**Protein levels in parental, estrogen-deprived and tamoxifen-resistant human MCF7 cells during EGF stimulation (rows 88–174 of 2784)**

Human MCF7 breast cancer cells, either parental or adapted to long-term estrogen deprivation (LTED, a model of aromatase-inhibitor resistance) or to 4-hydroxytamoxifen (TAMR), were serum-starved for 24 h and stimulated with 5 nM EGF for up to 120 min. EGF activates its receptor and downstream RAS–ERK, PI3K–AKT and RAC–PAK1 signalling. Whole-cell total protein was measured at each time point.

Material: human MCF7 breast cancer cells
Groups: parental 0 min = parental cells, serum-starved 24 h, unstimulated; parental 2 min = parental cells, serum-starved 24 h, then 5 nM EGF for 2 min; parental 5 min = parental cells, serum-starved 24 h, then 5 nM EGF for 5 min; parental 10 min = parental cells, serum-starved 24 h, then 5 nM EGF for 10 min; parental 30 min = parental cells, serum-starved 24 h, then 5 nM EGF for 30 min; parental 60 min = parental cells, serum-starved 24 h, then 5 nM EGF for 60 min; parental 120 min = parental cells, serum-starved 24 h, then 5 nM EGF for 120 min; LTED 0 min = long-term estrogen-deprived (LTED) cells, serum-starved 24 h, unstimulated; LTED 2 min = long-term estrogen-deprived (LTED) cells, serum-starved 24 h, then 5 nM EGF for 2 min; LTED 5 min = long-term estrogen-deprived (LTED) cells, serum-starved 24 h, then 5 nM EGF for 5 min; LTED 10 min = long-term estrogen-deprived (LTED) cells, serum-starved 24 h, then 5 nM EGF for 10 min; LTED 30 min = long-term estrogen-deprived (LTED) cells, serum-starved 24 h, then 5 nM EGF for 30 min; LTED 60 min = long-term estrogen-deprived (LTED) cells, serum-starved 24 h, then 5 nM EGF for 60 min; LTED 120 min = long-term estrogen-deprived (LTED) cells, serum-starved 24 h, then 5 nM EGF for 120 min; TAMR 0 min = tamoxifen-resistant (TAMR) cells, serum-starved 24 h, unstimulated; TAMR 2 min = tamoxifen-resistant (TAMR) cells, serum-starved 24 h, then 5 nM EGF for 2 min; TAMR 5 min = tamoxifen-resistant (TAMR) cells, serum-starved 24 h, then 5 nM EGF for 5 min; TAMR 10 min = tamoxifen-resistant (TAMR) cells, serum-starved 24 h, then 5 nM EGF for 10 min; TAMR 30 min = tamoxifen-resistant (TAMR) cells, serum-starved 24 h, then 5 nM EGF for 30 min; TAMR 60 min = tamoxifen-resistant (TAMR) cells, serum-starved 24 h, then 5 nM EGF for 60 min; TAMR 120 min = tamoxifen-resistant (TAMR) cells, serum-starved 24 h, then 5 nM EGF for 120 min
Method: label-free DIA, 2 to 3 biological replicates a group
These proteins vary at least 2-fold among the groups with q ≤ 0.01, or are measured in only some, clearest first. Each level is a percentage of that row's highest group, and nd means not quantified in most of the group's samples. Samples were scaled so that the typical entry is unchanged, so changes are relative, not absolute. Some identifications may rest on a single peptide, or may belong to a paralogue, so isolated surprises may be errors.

gene name	protein id	description	parental 0 min	parental 2 min	parental 5 min	parental 10 min	parental 30 min	parental 60 min	parental 120 min	LTED 0 min	LTED 2 min	LTED 5 min	LTED 10 min	LTED 30 min	LTED 60 min	LTED 120 min	TAMR 0 min	TAMR 2 min	TAMR 5 min	TAMR 10 min	TAMR 30 min	TAMR 60 min	TAMR 120 min
SRC	P12931	Proto-oncogene tyrosine-protein kinase Src	92	96	94	91	100	97	97	18	18	17	19	17	18	16	29	30	30	32	33	32	30
PIEZO1	Q92508	Piezo-type mechanosensitive ion channel component 1	58	57	59	56	56	65	59	14	14	15	13	14	15	13	98	98	97	100	99	98	95
CRYBG1	Q9Y4K1	Beta/gamma crystallin domain-containing protein 1	23	25	22	22	25	22	23	54	99	97	95	98	97	100	15	15	15	13	15	13	12
FAM107B	Q9H098	Protein FAM107B	17	15	15	14	15	14	12	23	27	25	23	26	22	23	89	78	86	96	88	91	100
CTSH	P09668	Pro-cathepsin H	39	43	42	41	41	42	41	14	15	13	15	14	12	11	99	97	100	93	94	89	99
CELSR2	Q9HCU4	Cadherin EGF LAG seven-pass G-type receptor 2	97	94	86	100	95	94	91	7	7	16	14	14	12	13	12	14	15	14	13	12	14
SLC25A4	P12235	ADP/ATP translocase 1	47	47	49	45	48	49	46	17	19	17	17	18	18	17	90	95	100	89	93	94	93
PPT1	P50897	Palmitoyl-protein thioesterase 1	16	16	17	16	17	17	16	19	20	19	18	18	18	18	81	100	88	84	89	82	84
IRS1	P35568	Insulin receptor substrate 1	100	92	91	91	91	98	97	20	18	15	18	18	15	22	35	30	28	31	30	31	32
BAIAP2L1	Q9UHR4	BAR/IMD domain-containing adapter protein 2-like 1	71	64	59	56	67	46	55	85	97	99	95	98	91	100	9	8	6	8	18	7	11
GNG12	Q9UBI6	Guanine nucleotide-binding protein G(I)/G(S)/G(O) subunit gamma-12	33	38	35	39	38	35	37	95	100	92	80	97	81	76	14	16	19	15	13	12	14
MYO1B	O43795	Unconventional myosin-Ib	16	17	16	15	17	15	17	89	100	94	92	98	92	84	61	62	66	62	62	66	63
SLC25A18	Q9H1K4	Mitochondrial glutamate carrier 2	26	31	33	30	30	28	33	91	89	100	99	91	96	92	10	11	6	10	9	6	8
LEO1	Q8WVC0	RNA polymerase-associated protein LEO1	26	25	25	25	25	22	25	95	93	100	96	95	96	95	17	18	19	18	18	18	19
ASNS	P08243	Asparagine synthetase [glutamine-hydrolyzing]	22	20	21	21	21	20	20	86	91	93	91	90	100	100	19	19	15	19	19	16	17
ECI2	O75521	Enoyl-CoA delta isomerase 2	95	95	94	95	100	99	97	27	27	28	28	26	27	27	19	22	20	19	20	17	20
IDI1	Q13907	Isopentenyl-diphosphate Delta-isomerase 1	26	26	26	28	26	25	28	100	85	87	91	89	84	93	19	18	19	18	19	20	19
ARHGEF10L	Q9HCE6	Rho guanine nucleotide exchange factor 10-like protein	94	100	97	90	97	97	98	15	9	11	13	18	29	18	8	9	nd	11	8	nd	11
NEDD4	P46934	E3 ubiquitin-protein ligase NEDD4	31	30	28	30	30	35	32	95	98	100	98	98	98	94	19	18	19	18	20	18	18
FARP1	Q9Y4F1	FERM, ARHGEF and pleckstrin domain-containing protein 1	15	14	13	14	13	13	14	86	98	98	100	92	95	97	32	35	45	38	36	30	38
SLC7A5	Q01650	Large neutral amino acids transporter small subunit 1	92	82	100	100	100	90	93	27	25	28	26	28	27	25	15	16	13	16	14	16	15
OAS3	Q9Y6K5	2'-5'-oligoadenylate synthase 3	90	94	91	93	94	88	100	20	18	20	20	21	21	21	27	26	27	29	28	26	28
UTRN	P46939	Utrophin	18	15	19	17	23	12	18	77	88	89	97	97	96	100	40	39	39	37	39	41	39
HEBP1	Q9NRV9	Heme-binding protein 1	20	18	19	18	18	19	18	97	96	100	96	97	93	98	19	19	20	20	19	20	20
CAB39L	Q9H9S4	Calcium-binding protein 39-like	18	16	20	18	18	17	17	94	94	92	92	91	86	86	83	89	90	94	98	99	100
JPH1	Q9HDC5	Junctophilin-1	13	13	15	15	13	15	14	85	76	100	91	84	94	97	24	28	26	25	27	20	24
GCHFR	P30047	GTP cyclohydrolase 1 feedback regulatory protein	41	38	40	38	38	39	34	70	69	57	71	69	59	100	nd	nd	4	nd	nd	nd	nd
N4BP3	O15049	NEDD4-binding protein 3	96	92	100	91	93	96	90	30	30	34	32	33	33	33	16	18	20	16	19	18	19
NCAM2	O15394	Neural cell adhesion molecule 2	19	20	19	20	20	20	20	25	26	26	24	24	21	23	86	91	100	85	87	90	86
ASRGL1	Q7L266	Isoaspartyl peptidase/L-asparaginase	85	95	97	100	92	95	89	22	37	37	37	33	38	37	20	18	11	16	16	14	17
NDRG2	Q9UN36	Protein NDRG2	9	7	9	9	9	10	11	42	34	97	100	100	95	95	20	17	19	20	17	20	20
PGM1	P36871	Phosphoglucomutase-1	38	39	39	39	39	41	39	98	98	94	100	97	96	98	18	20	18	18	18	18	19
MON1A	Q86VX9	Vacuolar fusion protein MON1 homolog A	72	80	92	73	95	95	80	nd	2	nd	9	nd	76	59	84	96	93	93	100	88	92
POLR1F	Q3B726	DNA-directed RNA polymerase I subunit RPA43	35	38	36	36	34	32	35	80	100	98	97	91	91	96	22	23	21	21	20	21	19
NIP7	Q9Y221	60S ribosome subunit biogenesis protein NIP7 homolog	36	34	36	36	35	31	37	21	18	19	19	18	17	16	100	99	91	93	85	86	81
BZW2	Q9Y6E2	eIF5-mimic protein 1	36	35	38	37	36	39	38	93	99	100	95	98	93	88	22	21	20	21	20	22	21
MUC1	P15941	Mucin-1	94	84	89	87	94	99	100	15	14	14	15	13	14	15	21	14	12	14	14	16	14
UNC13D	Q70J99	Protein unc-13 homolog D	17	11	18	18	18	19	18	4	5	5	5	5	2	5	nd	100	nd	nd	nd	nd	nd
AP1G2	O75843	AP-1 complex subunit gamma-like 2	40	42	41	38	38	42	40	91	90	99	100	97	95	91	19	18	17	17	19	16	16
RHOD	O00212	Rho-related GTP-binding protein RhoD	95	100	96	91	99	99	98	21	19	19	19	19	19	20	30	30	29	32	31	33	33
ICAM1	P05362	Intercellular adhesion molecule 1	14	14	11	11	10	12	12	69	60	62	83	94	100	86	nd	11	10	10	10	nd	7
PHB2	Q99623	Prohibitin-2	35	34	35	36	35	38	36	21	21	21	21	20	21	20	100	100	92	96	94	100	92
TFB2M	Q9H5Q4	Dimethyladenosine transferase 2, mitochondrial	51	52	49	50	51	49	49	21	21	21	21	20	22	21	91	100	88	96	96	90	95
CLU	P10909	Clusterin	15	11	11	10	11	13	10	80	100	90	83	94	89	90	55	52	58	58	74	70	81
S100A4	P26447	Protein S100-A4	87	85	91	91	86	100	83	4	2	nd	<1	nd	nd	nd	nd	nd	nd	nd	nd	nd	nd
PHB1	P35232	Prohibitin 1	37	36	36	38	36	39	36	23	23	21	21	21	22	21	93	100	98	93	97	95	96
GAPDH	P04406	Glyceraldehyde-3-phosphate dehydrogenase	31	34	33	33	37	34	34	25	23	22	24	21	22	22	100	83	79	87	87	99	91
TST	Q16762	Thiosulfate sulfurtransferase	89	93	93	97	100	94	98	47	48	51	50	46	48	51	21	20	25	21	19	21	20
SFXN3	Q9BWM7	Sideroflexin-3	72	84	86	84	100	83	95	13	11	18	17	17	19	18	19	12	4	7	9	15	12
ERAP1	Q9NZ08	Endoplasmic reticulum aminopeptidase 1	58	56	59	60	56	59	56	24	24	22	25	25	24	21	89	93	100	91	98	95	92
ABAT	P80404	4-aminobutyrate aminotransferase, mitochondrial	89	92	93	100	94	98	99	26	27	26	26	25	26	25	21	22	23	21	21	21	21
SDHA	P31040	Succinate dehydrogenase [ubiquinone] flavoprotein subunit, mitochondrial	33	35	36	33	35	36	35	24	22	23	22	23	22	20	89	98	100	88	84	96	90
IGFBP2	P18065	Insulin-like growth factor-binding protein 2	14	13	12	12	14	13	13	90	95	84	100	89	92	97	15	14	12	15	16	16	17
BCL2	P10415	Apoptosis regulator Bcl-2	95	92	95	86	91	98	100	50	38	43	37	54	57	58	nd	8	8	nd	5	nd	nd
SNRPB	P14678	Small nuclear ribonucleoprotein-associated proteins B and B'	51	54	49	53	57	54	47	16	18	20	21	12	20	18	97	77	65	92	85	100	88
HMGB3	O15347	High mobility group protein B3	21	24	21	22	22	22	21	97	92	88	99	86	94	100	65	53	52	56	58	63	55
FRG1	Q14331	Protein FRG1	96	92	95	100	96	95	94	24	23	23	22	22	23	24	83	80	80	80	76	80	79
BAG3	O95817	BAG family molecular chaperone regulator 3	97	100	98	95	95	90	94	35	35	37	37	34	36	37	26	25	21	21	22	16	23
SLC3A2	P08195	Amino acid transporter heavy chain SLC3A2	96	91	97	96	100	100	92	29	27	27	29	25	27	27	20	23	21	21	21	21	21
APBB2	Q92870	Amyloid beta precursor protein binding family B member 2	82	77	86	85	86	84	81	90	96	96	93	95	100	98	16	19	19	15	15	22	18
CLMN	Q96JQ2	Calmin	24	19	21	22	22	18	27	94	90	88	90	86	88	100	63	65	64	63	68	60	66
DTX3L	Q8TDB6	E3 ubiquitin-protein ligase DTX3L	50	55	49	49	57	54	58	13	8	15	15	16	19	14	90	86	97	99	95	87	100
NPY1R	P25929	Neuropeptide Y receptor type 1	86	93	92	96	92	96	100	nd	nd	nd	nd	nd	nd	nd	nd	nd	nd	nd	nd	nd	3
ACSS2	Q9NR19	Acetyl-coenzyme A synthetase, cytoplasmic	29	28	28	28	28	30	30	94	92	90	92	92	93	100	25	22	22	24	24	23	23
FKBP11	Q9NYL4	Peptidyl-prolyl cis-trans isomerase FKBP11	88	95	90	96	97	98	100	9	12	12	14	9	9	8	29	39	36	28	36	32	25
AHNAK	Q09666	Neuroblast differentiation-associated protein AHNAK	97	95	95	100	93	95	86	78	67	65	62	66	64	63	23	16	20	18	19	21	15
SPART	Q8N0X7	Spartin	83	100	87	94	97	94	95	22	17	22	19	15	18	19	24	20	19	24	22	22	23
CDV3	Q9UKY7	Protein CDV3 homolog	97	100	90	93	88	100	91	75	75	69	73	71	78	74	18	20	21	16	16	20	18
FAM241A	Q8N8J7	Uncharacterized protein FAM241A	22	21	23	22	21	20	21	83	97	99	94	100	91	88	41	42	39	40	34	32	38
TSPO	P30536	Translocator protein	17	15	14	16	16	13	15	57	80	69	60	80	63	56	80	92	88	100	82	82	85
PACSIN1	Q9BY11	Protein kinase C and casein kinase substrate in neurons protein 1	19	21	18	17	18	19	19	22	20	19	19	19	18	18	95	83	93	95	88	100	95
CAP2	P40123	Adenylyl cyclase-associated protein 2	90	92	93	95	94	100	100	63	67	61	63	66	66	64	23	22	28	23	25	26	24
GDI1	P31150	Rab GDP dissociation inhibitor alpha	23	22	24	24	24	27	24	96	94	96	97	99	99	100	68	62	60	68	71	69	66
GLB1L2	Q8IW92	Beta-galactosidase-1-like protein 2	44	39	44	42	39	43	36	11	17	24	20	20	21	20	98	94	100	97	96	99	87
SH3BGRL	O75368	Adapter SH3BGRL	45	47	42	42	40	44	41	100	98	92	96	90	100	98	23	20	22	23	22	24	22
TPI1	P60174	Triosephosphate isomerase	33	34	33	35	34	32	32	24	23	23	23	23	22	24	100	86	86	96	94	97	93
CA12	O43570	Carbonic anhydrase 12	98	96	100	97	89	88	93	19	23	27	25	22	19	26	10	14	11	13	13	13	10
CRIP2	P52943	Cysteine-rich protein 2	89	96	94	97	100	95	96	74	70	79	76	79	76	74	24	20	20	23	21	20	22
TAPBP	O15533	Tapasin	47	46	48	47	49	47	48	19	17	19	18	18	16	19	100	84	96	92	91	75	85
EPS8	Q12929	Epidermal growth factor receptor kinase substrate 8	99	94	97	94	100	96	94	89	90	88	86	86	91	90	27	28	22	26	26	26	27
PRKACB	P22694	cAMP-dependent protein kinase catalytic subunit beta	29	27	29	27	32	32	33	90	95	89	79	100	95	75	21	19	18	18	25	19	10
ABCC5	O15440	ATP-binding cassette sub-family C member 5	23	25	25	22	23	23	23	82	86	86	81	85	84	77	91	100	91	100	93	86	92
PDP1	Q9P0J1	[Pyruvate dehydrogenase [acetyl-transferring]]-phosphatase 1, mitochondrial	23	20	21	23	21	21	22	98	89	95	98	94	100	88	50	54	58	50	50	55	53
TBX3	O15119	T-box transcription factor TBX3	4	4	nd	4	nd	4	nd	4	nd	5	4	nd	3	4	10	71	100	71	76	63	88
ACTN2	P35609	Alpha-actinin-2	<1	nd	nd	nd	nd	nd	nd	20	nd	nd	nd	nd	nd	nd	nd	2	nd	nd	nd	nd	100
PLCD3	Q8N3E9	1-phosphatidylinositol 4,5-bisphosphate phosphodiesterase delta-3	89	93	91	91	94	100	88	4	9	nd	7	5	4	nd	nd	nd	10	nd	nd	nd	nd
HSPA2	P54652	Heat shock-related 70 kDa protein 2	59	65	63	62	63	63	61	100	96	97	100	97	94	97	23	25	24	25	26	24	26